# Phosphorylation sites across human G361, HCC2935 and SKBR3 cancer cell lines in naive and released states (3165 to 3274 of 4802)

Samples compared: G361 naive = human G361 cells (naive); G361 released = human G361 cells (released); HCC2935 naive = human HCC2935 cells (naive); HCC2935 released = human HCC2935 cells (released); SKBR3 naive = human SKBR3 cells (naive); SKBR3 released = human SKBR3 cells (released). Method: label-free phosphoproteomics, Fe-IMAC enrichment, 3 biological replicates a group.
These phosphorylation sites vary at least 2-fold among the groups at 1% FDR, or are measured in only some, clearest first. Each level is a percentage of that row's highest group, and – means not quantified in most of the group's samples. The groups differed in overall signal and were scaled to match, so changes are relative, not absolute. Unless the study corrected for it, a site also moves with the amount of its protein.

PNISR S211 (Arginine/serine-rich protein PNISR) [Q8TF01]: G361 naive = 100, G361 released = 80, HCC2935 naive = 53, HCC2935 released = 49, SKBR3 naive = 52, SKBR3 released = 44; NCL T76 (Nucleolin) [P19338]: G361 naive = 38, G361 released = 37, HCC2935 naive = 65, HCC2935 released = 58, SKBR3 naive = 100, SKBR3 released = 63; CPEB4 S332 (Cytoplasmic polyadenylation element-binding protein 4) [Q17RY0]: G361 naive = –, G361 released = –, HCC2935 naive = 25, HCC2935 released = –, SKBR3 naive = 100, SKBR3 released = –; EPB41L3 S760 (Band 4.1-like protein 3) [Q9Y2J2]: G361 naive = 38, G361 released = 27, HCC2935 naive = 79, HCC2935 released = 100, SKBR3 naive = –, SKBR3 released = –; ZNF687 S1057 (Zinc finger protein 687) [Q8N1G0]: G361 naive = 100, G361 released = 98, HCC2935 naive = 46, HCC2935 released = 47, SKBR3 naive = 53, SKBR3 released = 57; ARHGEF12 S1389 (Rho guanine nucleotide exchange factor 12) [Q9NZN5]: G361 naive = 43, G361 released = 36, HCC2935 naive = 100, HCC2935 released = 94, SKBR3 naive = 88, SKBR3 released = –; FLNA S2128 (Filamin-A) [P21333]: G361 naive = 56, G361 released = 38, HCC2935 naive = 100, HCC2935 released = –, SKBR3 naive = 32, SKBR3 released = –; MYCBP2 S3505 (E3 ubiquitin-protein ligase MYCBP2) [O75592]: G361 naive = 52, G361 released = 43, HCC2935 naive = 40, HCC2935 released = 42, SKBR3 naive = 100, SKBR3 released = 70; NUFIP2 S112 (FMR1-interacting protein NUFIP2) [Q7Z417]: G361 naive = 68, G361 released = 65, HCC2935 naive = 46, HCC2935 released = 41, SKBR3 naive = 84, SKBR3 released = 100; TNS1 S463 (Tensin-1) [Q9HBL0]: G361 naive = 26, G361 released = 28, HCC2935 naive = 99, HCC2935 released = 96, SKBR3 naive = 100, SKBR3 released = 71; USP34 S3358 (Ubiquitin carboxyl-terminal hydrolase 34) [Q70CQ2]: G361 naive = 100, G361 released = –, HCC2935 naive = 52, HCC2935 released = 62, SKBR3 naive = 33, SKBR3 released = 32.
BRCA1 S1524 (Breast cancer type 1 susceptibility protein) [P38398]: G361 naive = 33, G361 released = 40, HCC2935 naive = 100, HCC2935 released = 72, SKBR3 naive = –, SKBR3 released = –; FIP1L1 S492 (Pre-mRNA 3'-end-processing factor FIP1) [Q6UN15]: G361 naive = 100, G361 released = 75, HCC2935 naive = 44, HCC2935 released = 35, SKBR3 naive = 59, SKBR3 released = 54; ARFGEF1 S1569 (Brefeldin A-inhibited guanine nucleotide-exchange protein 1) [Q9Y6D6]: G361 naive = 56, G361 released = 48, HCC2935 naive = 43, HCC2935 released = 46, SKBR3 naive = 100, SKBR3 released = 88; SERINC1 S364 (Serine incorporator 1) [Q9NRX5]: G361 naive = 94, G361 released = 100, HCC2935 naive = 38, HCC2935 released = 47, SKBR3 naive = 62, SKBR3 released = 54; NUP58 T331 (Nucleoporin p58/p45) [Q9BVL2]: G361 naive = 92, G361 released = 100, HCC2935 naive = 43, HCC2935 released = –, SKBR3 naive = 43, SKBR3 released = 36; POC5 S105 (Centrosomal protein POC5) [Q8NA72]: G361 naive = 95, G361 released = 100, HCC2935 naive = 77, HCC2935 released = 96, SKBR3 naive = 39, SKBR3 released = –; PLEKHA5 T868 (Pleckstrin homology domain-containing family A member 5) [Q9HAU0]: G361 naive = 100, G361 released = 39, HCC2935 naive = –, HCC2935 released = 16, SKBR3 naive = –, SKBR3 released = –; CHMP2B S199 (Charged multivesicular body protein 2b) [Q9UQN3]: G361 naive = 100, G361 released = 92, HCC2935 naive = 47, HCC2935 released = 57, SKBR3 naive = 78, SKBR3 released = 99; PARD3B T133 (Partitioning defective 3 homolog B) [Q8TEW8]: G361 naive = –, G361 released = 31, HCC2935 naive = 100, HCC2935 released = 91, SKBR3 naive = 26, SKBR3 released = 34; FNBP4 S18 (Formin-binding protein 4) [Q8N3X1]: G361 naive = 100, G361 released = 76, HCC2935 naive = 60, HCC2935 released = 74, SKBR3 naive = 40, SKBR3 released = 43; RPL15 S34 (Large ribosomal subunit protein eL15) [P61313]: G361 naive = –, G361 released = 100, HCC2935 naive = 85, HCC2935 released = 62, SKBR3 naive = 29, SKBR3 released = –.
MAP7 S365 (Ensconsin) [Q14244]: G361 naive = 37, G361 released = 29, HCC2935 naive = –, HCC2935 released = 52, SKBR3 naive = 100, SKBR3 released = 98; TSC2 S1411 (Tuberin) [P49815]: G361 naive = 92, G361 released = 100, HCC2935 naive = 62, HCC2935 released = 92, SKBR3 naive = 40, SKBR3 released = 46; TJP1/TJP2 S432 (Tight junction protein 1) [Q07157]: G361 naive = –, G361 released = –, HCC2935 naive = 100, HCC2935 released = 87, SKBR3 naive = 37, SKBR3 released = –; MTMR10 S751 (Myotubularin-related protein 10) [Q9NXD2]: G361 naive = –, G361 released = 34, HCC2935 naive = 65, HCC2935 released = 75, SKBR3 naive = 65, SKBR3 released = 100; TUBA1B/TUBA1A/TUBA3D/… S48 (Tubulin alpha-1B chain) [P68363]: G361 naive = 100, G361 released = 98, HCC2935 naive = –, HCC2935 released = 33, SKBR3 naive = 85, SKBR3 released = 95; TFDP2 S24 (Transcription factor Dp-2) [Q14188]: G361 naive = 100, G361 released = 86, HCC2935 naive = 62, HCC2935 released = 63, SKBR3 naive = 34, SKBR3 released = –; ABL2 S936 (Tyrosine-protein kinase ABL2) [P42684]: G361 naive = 100, G361 released = –, HCC2935 naive = –, HCC2935 released = 67, SKBR3 naive = 39, SKBR3 released = 30; SEC16A S2271 (Protein transport protein Sec16A) [O15027]: G361 naive = –, G361 released = 100, HCC2935 naive = –, HCC2935 released = 77, SKBR3 naive = 40, SKBR3 released = 30; NHSL1 S1089 (NHS-like protein 1) [Q5SYE7]: G361 naive = 41, G361 released = 45, HCC2935 naive = –, HCC2935 released = –, SKBR3 naive = 38, SKBR3 released = 100; HMGA1 S44 (High mobility group protein HMG-I/HMG-Y) [P17096]: G361 naive = 44, G361 released = 36, HCC2935 naive = 92, HCC2935 released = 100, SKBR3 naive = –, SKBR3 released = –; SMARCC2 S321 (SWI/SNF complex subunit SMARCC2) [Q8TAQ2]: G361 naive = 15, G361 released = –, HCC2935 naive = –, HCC2935 released = 84, SKBR3 naive = –, SKBR3 released = 100.
KPNA1 T3 (Importin subunit alpha-5) [P52294]: G361 naive = 33, G361 released = 37, HCC2935 naive = 100, HCC2935 released = –, SKBR3 naive = 62, SKBR3 released = 65; PTPN14 S593 (Tyrosine-protein phosphatase non-receptor type 14) [Q15678]: G361 naive = 34, G361 released = 31, HCC2935 naive = 53, HCC2935 released = 81, SKBR3 naive = 81, SKBR3 released = 100; ARHGAP21 S1514 (Rho GTPase-activating protein 21) [Q5T5U3]: G361 naive = 100, G361 released = 100, HCC2935 naive = 48, HCC2935 released = 38, SKBR3 naive = 28, SKBR3 released = 30; PHRF1 S1124 (PHD and RING finger domain-containing protein 1) [Q9P1Y6]: G361 naive = 95, G361 released = 96, HCC2935 naive = 87, HCC2935 released = 100, SKBR3 naive = 38, SKBR3 released = 58; NCBP2 S13 (Nuclear cap-binding protein subunit 2) [P52298]: G361 naive = 28, G361 released = –, HCC2935 naive = –, HCC2935 released = –, SKBR3 naive = 100, SKBR3 released = 93; HSP90AB1/HSP90AB2P S261 (Heat shock protein HSP 90-beta) [P08238]: G361 naive = 100, G361 released = –, HCC2935 naive = –, HCC2935 released = 32, SKBR3 naive = 88, SKBR3 released = –; SKA3 S119 (Spindle and kinetochore-associated protein 3) [Q8IX90]: G361 naive = 100, G361 released = 99, HCC2935 naive = –, HCC2935 released = 26, SKBR3 naive = –, SKBR3 released = –; ALDOA S36 (Fructose-bisphosphate aldolase A) [P04075]: G361 naive = 58, G361 released = 40, HCC2935 naive = 100, HCC2935 released = 99, SKBR3 naive = 78, SKBR3 released = 88; SLAIN2 S48 (SLAIN motif-containing protein 2) [Q9P270]: G361 naive = 52, G361 released = 38, HCC2935 naive = 96, HCC2935 released = 100, SKBR3 naive = 47, SKBR3 released = 45; ABCC5 S509 (ATP-binding cassette sub-family C member 5) [O15440]: G361 naive = 49, G361 released = 53, HCC2935 naive = –, HCC2935 released = –, SKBR3 naive = 88, SKBR3 released = 100; HNRNPDL S241 (Heterogeneous nuclear ribonucleoprotein D-like) [O14979]: G361 naive = 100, G361 released = 80, HCC2935 naive = 40, HCC2935 released = –, SKBR3 naive = 32, SKBR3 released = –.
CDC42EP1 S19 (Cdc42 effector protein 1) [Q00587]: G361 naive = 50, G361 released = 39, HCC2935 naive = 100, HCC2935 released = –, SKBR3 naive = 34, SKBR3 released = 32; HEXIM2 S81 (Protein HEXIM2) [Q96MH2]: G361 naive = 96, G361 released = 80, HCC2935 naive = 85, HCC2935 released = 100, SKBR3 naive = –, SKBR3 released = 42; CCT7 T4 (T-complex protein 1 subunit eta) [Q99832]: G361 naive = –, G361 released = 30, HCC2935 naive = –, HCC2935 released = –, SKBR3 naive = 100, SKBR3 released = 73; PHB2 S293 (Prohibitin-2) [Q99623]: G361 naive = 91, G361 released = 95, HCC2935 naive = 55, HCC2935 released = 100, SKBR3 naive = –, SKBR3 released = 27; MLPH S463 (Melanophilin) [Q9BV36]: G361 naive = 32, G361 released = 33, HCC2935 naive = 100, HCC2935 released = 94, SKBR3 naive = 29, SKBR3 released = 31; TNRC18 S1136 (Trinucleotide repeat-containing gene 18 protein) [O15417]: G361 naive = 55, G361 released = 39, HCC2935 naive = 87, HCC2935 released = 82, SKBR3 naive = 89, SKBR3 released = 100; EIF3H S183 (Eukaryotic translation initiation factor 3 subunit H) [O15372]: G361 naive = 60, G361 released = 61, HCC2935 naive = 44, HCC2935 released = 41, SKBR3 naive = 94, SKBR3 released = 100; LARP7 S258 (La-related protein 7) [Q4G0J3]: G361 naive = 43, G361 released = 40, HCC2935 naive = 60, HCC2935 released = 58, SKBR3 naive = 83, SKBR3 released = 100; GTF2F2 S248 (General transcription factor IIF subunit 2) [P13984]: G361 naive = 100, G361 released = –, HCC2935 naive = 41, HCC2935 released = 26, SKBR3 naive = 59, SKBR3 released = 49; ERCC6L S1069 (DNA excision repair protein ERCC-6-like) [Q2NKX8]: G361 naive = 100, G361 released = 94, HCC2935 naive = 73, HCC2935 released = 58, SKBR3 naive = 42, SKBR3 released = 50; AHNAK S3360 (Neuroblast differentiation-associated protein AHNAK) [Q09666]: G361 naive = –, G361 released = –, HCC2935 naive = 30, HCC2935 released = 27, SKBR3 naive = 54, SKBR3 released = 100.
KIAA1217 S169 (Sickle tail protein homolog) [Q5T5P2]: G361 naive = –, G361 released = –, HCC2935 naive = 28, HCC2935 released = 31, SKBR3 naive = 100, SKBR3 released = 70; ITPRID2 S92 (Protein ITPRID2) [P28290]: G361 naive = 52, G361 released = 29, HCC2935 naive = 95, HCC2935 released = 100, SKBR3 naive = 38, SKBR3 released = 48; NIFK T223 (MKI67 FHA domain-interacting nucleolar phosphoprotein) [Q9BYG3]: G361 naive = 44, G361 released = 41, HCC2935 naive = 41, HCC2935 released = 37, SKBR3 naive = 97, SKBR3 released = 100; SH2D4A S261 (SH2 domain-containing protein 4A) [Q9H788]: G361 naive = –, G361 released = –, HCC2935 naive = 28, HCC2935 released = 32, SKBR3 naive = 86, SKBR3 released = 100; MUS81 S95 (Structure-specific endonuclease subunit MUS81) [Q96NY9]: G361 naive = 78, G361 released = 86, HCC2935 naive = 100, HCC2935 released = 87, SKBR3 naive = –, SKBR3 released = 31; PTPN3 S359 (Tyrosine-protein phosphatase non-receptor type 3) [P26045]: G361 naive = 38, G361 released = 33, HCC2935 naive = 97, HCC2935 released = 100, SKBR3 naive = 79, SKBR3 released = 75; JMJD1C S652 (Probable JmjC domain-containing histone demethylation protein 2C) [Q15652]: G361 naive = –, G361 released = 33, HCC2935 naive = 84, HCC2935 released = 100, SKBR3 naive = –, SKBR3 released = –; TMCC1 S413 (Transmembrane and coiled-coil domains protein 1) [O94876]: G361 naive = –, G361 released = 58, HCC2935 naive = –, HCC2935 released = 100, SKBR3 naive = –, SKBR3 released = 28; LMNA S12 (Prelamin-A/C) [P02545]: G361 naive = 100, G361 released = 98, HCC2935 naive = 57, HCC2935 released = 42, SKBR3 naive = 68, SKBR3 released = 57; SPECC1L S870 (Cytospin-A) [Q69YQ0]: G361 naive = –, G361 released = –, HCC2935 naive = 100, HCC2935 released = 72, SKBR3 naive = –, SKBR3 released = 39; ZNF318 S2035 (Zinc finger protein 318) [Q5VUA4]: G361 naive = 93, G361 released = 92, HCC2935 naive = 84, HCC2935 released = 100, SKBR3 naive = 30, SKBR3 released = 52.
YWHAZ S64 (14-3-3 protein zeta/delta) [P63104]: G361 naive = 95, G361 released = 100, HCC2935 naive = –, HCC2935 released = 27, SKBR3 naive = –, SKBR3 released = 32; PBK T9 (Lymphokine-activated killer T-cell-originated protein kinase) [Q96KB5]: G361 naive = 81, G361 released = 62, HCC2935 naive = 44, HCC2935 released = 31, SKBR3 naive = 100, SKBR3 released = 96; SORBS3 S530 (Vinexin) [O60504]: G361 naive = 43, G361 released = 42, HCC2935 naive = 88, HCC2935 released = 100, SKBR3 naive = –, SKBR3 released = –; ABLIM1 S452 (Actin-binding LIM protein 1) [O14639]: G361 naive = 39, G361 released = 34, HCC2935 naive = –, HCC2935 released = 100, SKBR3 naive = 96, SKBR3 released = 86; TCEA1 S100 (Transcription elongation factor A protein 1) [P23193]: G361 naive = 81, G361 released = 100, HCC2935 naive = 41, HCC2935 released = 33, SKBR3 naive = 75, SKBR3 released = 68; LEMD3 S187 (Inner nuclear membrane protein Man1) [Q9Y2U8]: G361 naive = 46, G361 released = 33, HCC2935 naive = 36, HCC2935 released = 34, SKBR3 naive = 100, SKBR3 released = 77; SON S1076 (Protein SON) [P18583]: G361 naive = –, G361 released = 63, HCC2935 naive = 56, HCC2935 released = 34, SKBR3 naive = 100, SKBR3 released = 83; PA2G4 S2 (Proliferation-associated protein 2G4) [Q9UQ80]: G361 naive = 49, G361 released = 49, HCC2935 naive = 52, HCC2935 released = 47, SKBR3 naive = 100, SKBR3 released = 97; PLEC T4623 (Plectin) [Q15149]: G361 naive = 14, G361 released = –, HCC2935 naive = 100, HCC2935 released = –, SKBR3 naive = –, SKBR3 released = 83; IWS1 S49 (Protein IWS1 homolog) [Q96ST2]: G361 naive = 100, G361 released = 85, HCC2935 naive = 35, HCC2935 released = 37, SKBR3 naive = 50, SKBR3 released = 35; NF1 S2817 (Neurofibromin) [P21359]: G361 naive = 95, G361 released = 100, HCC2935 naive = 66, HCC2935 released = 80, SKBR3 naive = 47, SKBR3 released = 26.
ZNF768 S160 (Zinc finger protein 768) [Q9H5H4]: G361 naive = 100, G361 released = 75, HCC2935 naive = 46, HCC2935 released = 38, SKBR3 naive = 43, SKBR3 released = 38; CAMSAP2 S862 (Calmodulin-regulated spectrin-associated protein 2) [Q08AD1]: G361 naive = –, G361 released = 35, HCC2935 naive = –, HCC2935 released = 50, SKBR3 naive = 100, SKBR3 released = 74; APEH S187 (Acylamino-acid-releasing enzyme) [P13798]: G361 naive = 57, G361 released = 55, HCC2935 naive = 36, HCC2935 released = –, SKBR3 naive = 100, SKBR3 released = 97; ECT2 S866 (Protein ECT2) [Q9H8V3]: G361 naive = –, G361 released = 26, HCC2935 naive = 57, HCC2935 released = –, SKBR3 naive = 100, SKBR3 released = 98; GNAS S352 (Guanine nucleotide-binding protein G(s) subunit alpha isoforms short) [P63092]: G361 naive = 84, G361 released = 100, HCC2935 naive = 43, HCC2935 released = 33, SKBR3 naive = –, SKBR3 released = 77; ATAD2B S318 (ATPase family AAA domain-containing protein 2B) [Q9ULI0]: G361 naive = 28, G361 released = 31, HCC2935 naive = 42, HCC2935 released = 27, SKBR3 naive = 50, SKBR3 released = 100; DOCK7 S432 (Dedicator of cytokinesis protein 7) [Q96N67]: G361 naive = 31, G361 released = 44, HCC2935 naive = –, HCC2935 released = –, SKBR3 naive = 100, SKBR3 released = 88; VPS51 S652 (Vacuolar protein sorting-associated protein 51 homolog) [Q9UID3]: G361 naive = 47, G361 released = 44, HCC2935 naive = 100, HCC2935 released = 95, SKBR3 naive = 61, SKBR3 released = 65; RASGRF2 S746 (Ras-specific guanine nucleotide-releasing factor 2) [O14827]: G361 naive = –, G361 released = –, HCC2935 naive = 29, HCC2935 released = 100, SKBR3 naive = –, SKBR3 released = –; MAP1S S731 (Microtubule-associated protein 1S) [Q66K74]: G361 naive = 69, G361 released = 57, HCC2935 naive = 100, HCC2935 released = 80, SKBR3 naive = –, SKBR3 released = 30; KLC3 S173 (Kinesin light chain 3) [Q6P597]: G361 naive = 31, G361 released = 30, HCC2935 naive = 100, HCC2935 released = –, SKBR3 naive = –, SKBR3 released = –.
MARK3 S583 (MAP/microtubule affinity-regulating kinase 3) [P27448]: G361 naive = 100, G361 released = 100, HCC2935 naive = 77, HCC2935 released = 78, SKBR3 naive = –, SKBR3 released = 39; NUP153 S529 (Nuclear pore complex protein Nup153) [P49790]: G361 naive = 51, G361 released = 49, HCC2935 naive = 53, HCC2935 released = 45, SKBR3 naive = 100, SKBR3 released = 93; ZNF318 T2037 (Zinc finger protein 318) [Q5VUA4]: G361 naive = 79, G361 released = 77, HCC2935 naive = 75, HCC2935 released = 100, SKBR3 naive = 31, SKBR3 released = 44; TPX2 T72 (Targeting protein for Xklp2) [Q9ULW0]: G361 naive = 35, G361 released = 32, HCC2935 naive = –, HCC2935 released = –, SKBR3 naive = 100, SKBR3 released = 78; DOCK11 T1352 (Dedicator of cytokinesis protein 11) [Q5JSL3]: G361 naive = 36, G361 released = 39, HCC2935 naive = 44, HCC2935 released = 100, SKBR3 naive = 29, SKBR3 released = –; DDX51 S83 (ATP-dependent RNA helicase DDX51) [Q8N8A6]: G361 naive = 71, G361 released = 79, HCC2935 naive = 36, HCC2935 released = 32, SKBR3 naive = 76, SKBR3 released = 100; AHNAK S3362 (Neuroblast differentiation-associated protein AHNAK) [Q09666]: G361 naive = –, G361 released = –, HCC2935 naive = 43, HCC2935 released = 31, SKBR3 naive = 62, SKBR3 released = 100; ATN1 T669 (Atrophin-1) [P54259]: G361 naive = 88, G361 released = 100, HCC2935 naive = 73, HCC2935 released = 92, SKBR3 naive = 48, SKBR3 released = 54; L3MBTL2 S689 (Lethal(3)malignant brain tumor-like protein 2) [Q969R5]: G361 naive = 100, G361 released = –, HCC2935 naive = –, HCC2935 released = –, SKBR3 naive = –, SKBR3 released = 30; TMCO1 S239 (Calcium load-activated calcium channel) [Q9UM00]: G361 naive = –, G361 released = –, HCC2935 naive = 46, HCC2935 released = 29, SKBR3 naive = 100, SKBR3 released = 88; MAP2 T1616 (Microtubule-associated protein 2) [P11137]: G361 naive = –, G361 released = –, HCC2935 naive = 40, HCC2935 released = 100, SKBR3 naive = –, SKBR3 released = –.
FRMD6 S522 (FERM domain-containing protein 6) [Q96NE9]: G361 naive = 38, G361 released = 36, HCC2935 naive = 100, HCC2935 released = 72, SKBR3 naive = –, SKBR3 released = –; CASC3 S117 (Protein CASC3) [O15234]: G361 naive = 49, G361 released = 48, HCC2935 naive = 42, HCC2935 released = 36, SKBR3 naive = 53, SKBR3 released = 100; WASHC2A/WASHC2C S529 (WASH complex subunit 2A) [Q641Q2]: G361 naive = 31, G361 released = 27, HCC2935 naive = –, HCC2935 released = –, SKBR3 naive = 100, SKBR3 released = 62; ABLIM1 S655 (Actin-binding LIM protein 1) [O14639]: G361 naive = 37, G361 released = 40, HCC2935 naive = 67, HCC2935 released = 100, SKBR3 naive = 49, SKBR3 released = 40; BAG6 S113 (Large proline-rich protein BAG6) [P46379]: G361 naive = –, G361 released = 37, HCC2935 naive = 100, HCC2935 released = 75, SKBR3 naive = 36, SKBR3 released = 44; DOCK4 S1724 (Dedicator of cytokinesis protein 4) [Q8N1I0]: G361 naive = –, G361 released = 37, HCC2935 naive = 36, HCC2935 released = 86, SKBR3 naive = 96, SKBR3 released = 100; TMPO T160 (Lamina-associated polypeptide 2, isoform alpha) [P42166]: G361 naive = 100, G361 released = 71, HCC2935 naive = 37, HCC2935 released = 39, SKBR3 naive = 64, SKBR3 released = 79; STIM2 S523 (Stromal interaction molecule 2) [Q9P246]: G361 naive = 44, G361 released = 43, HCC2935 naive = 100, HCC2935 released = 99, SKBR3 naive = 79, SKBR3 released = 68; OSBPL8 S65 (Oxysterol-binding protein-related protein 8) [Q9BZF1]: G361 naive = –, G361 released = 100, HCC2935 naive = 57, HCC2935 released = 59, SKBR3 naive = 30, SKBR3 released = –; PPFIA1 T572 (Liprin-alpha-1) [Q13136]: G361 naive = 41, G361 released = 36, HCC2935 naive = 68, HCC2935 released = 100, SKBR3 naive = 39, SKBR3 released = 28; PRR5 S254 (Proline-rich protein 5) [P85299]: G361 naive = 88, G361 released = 100, HCC2935 naive = 34, HCC2935 released = 40, SKBR3 naive = 63, SKBR3 released = 54.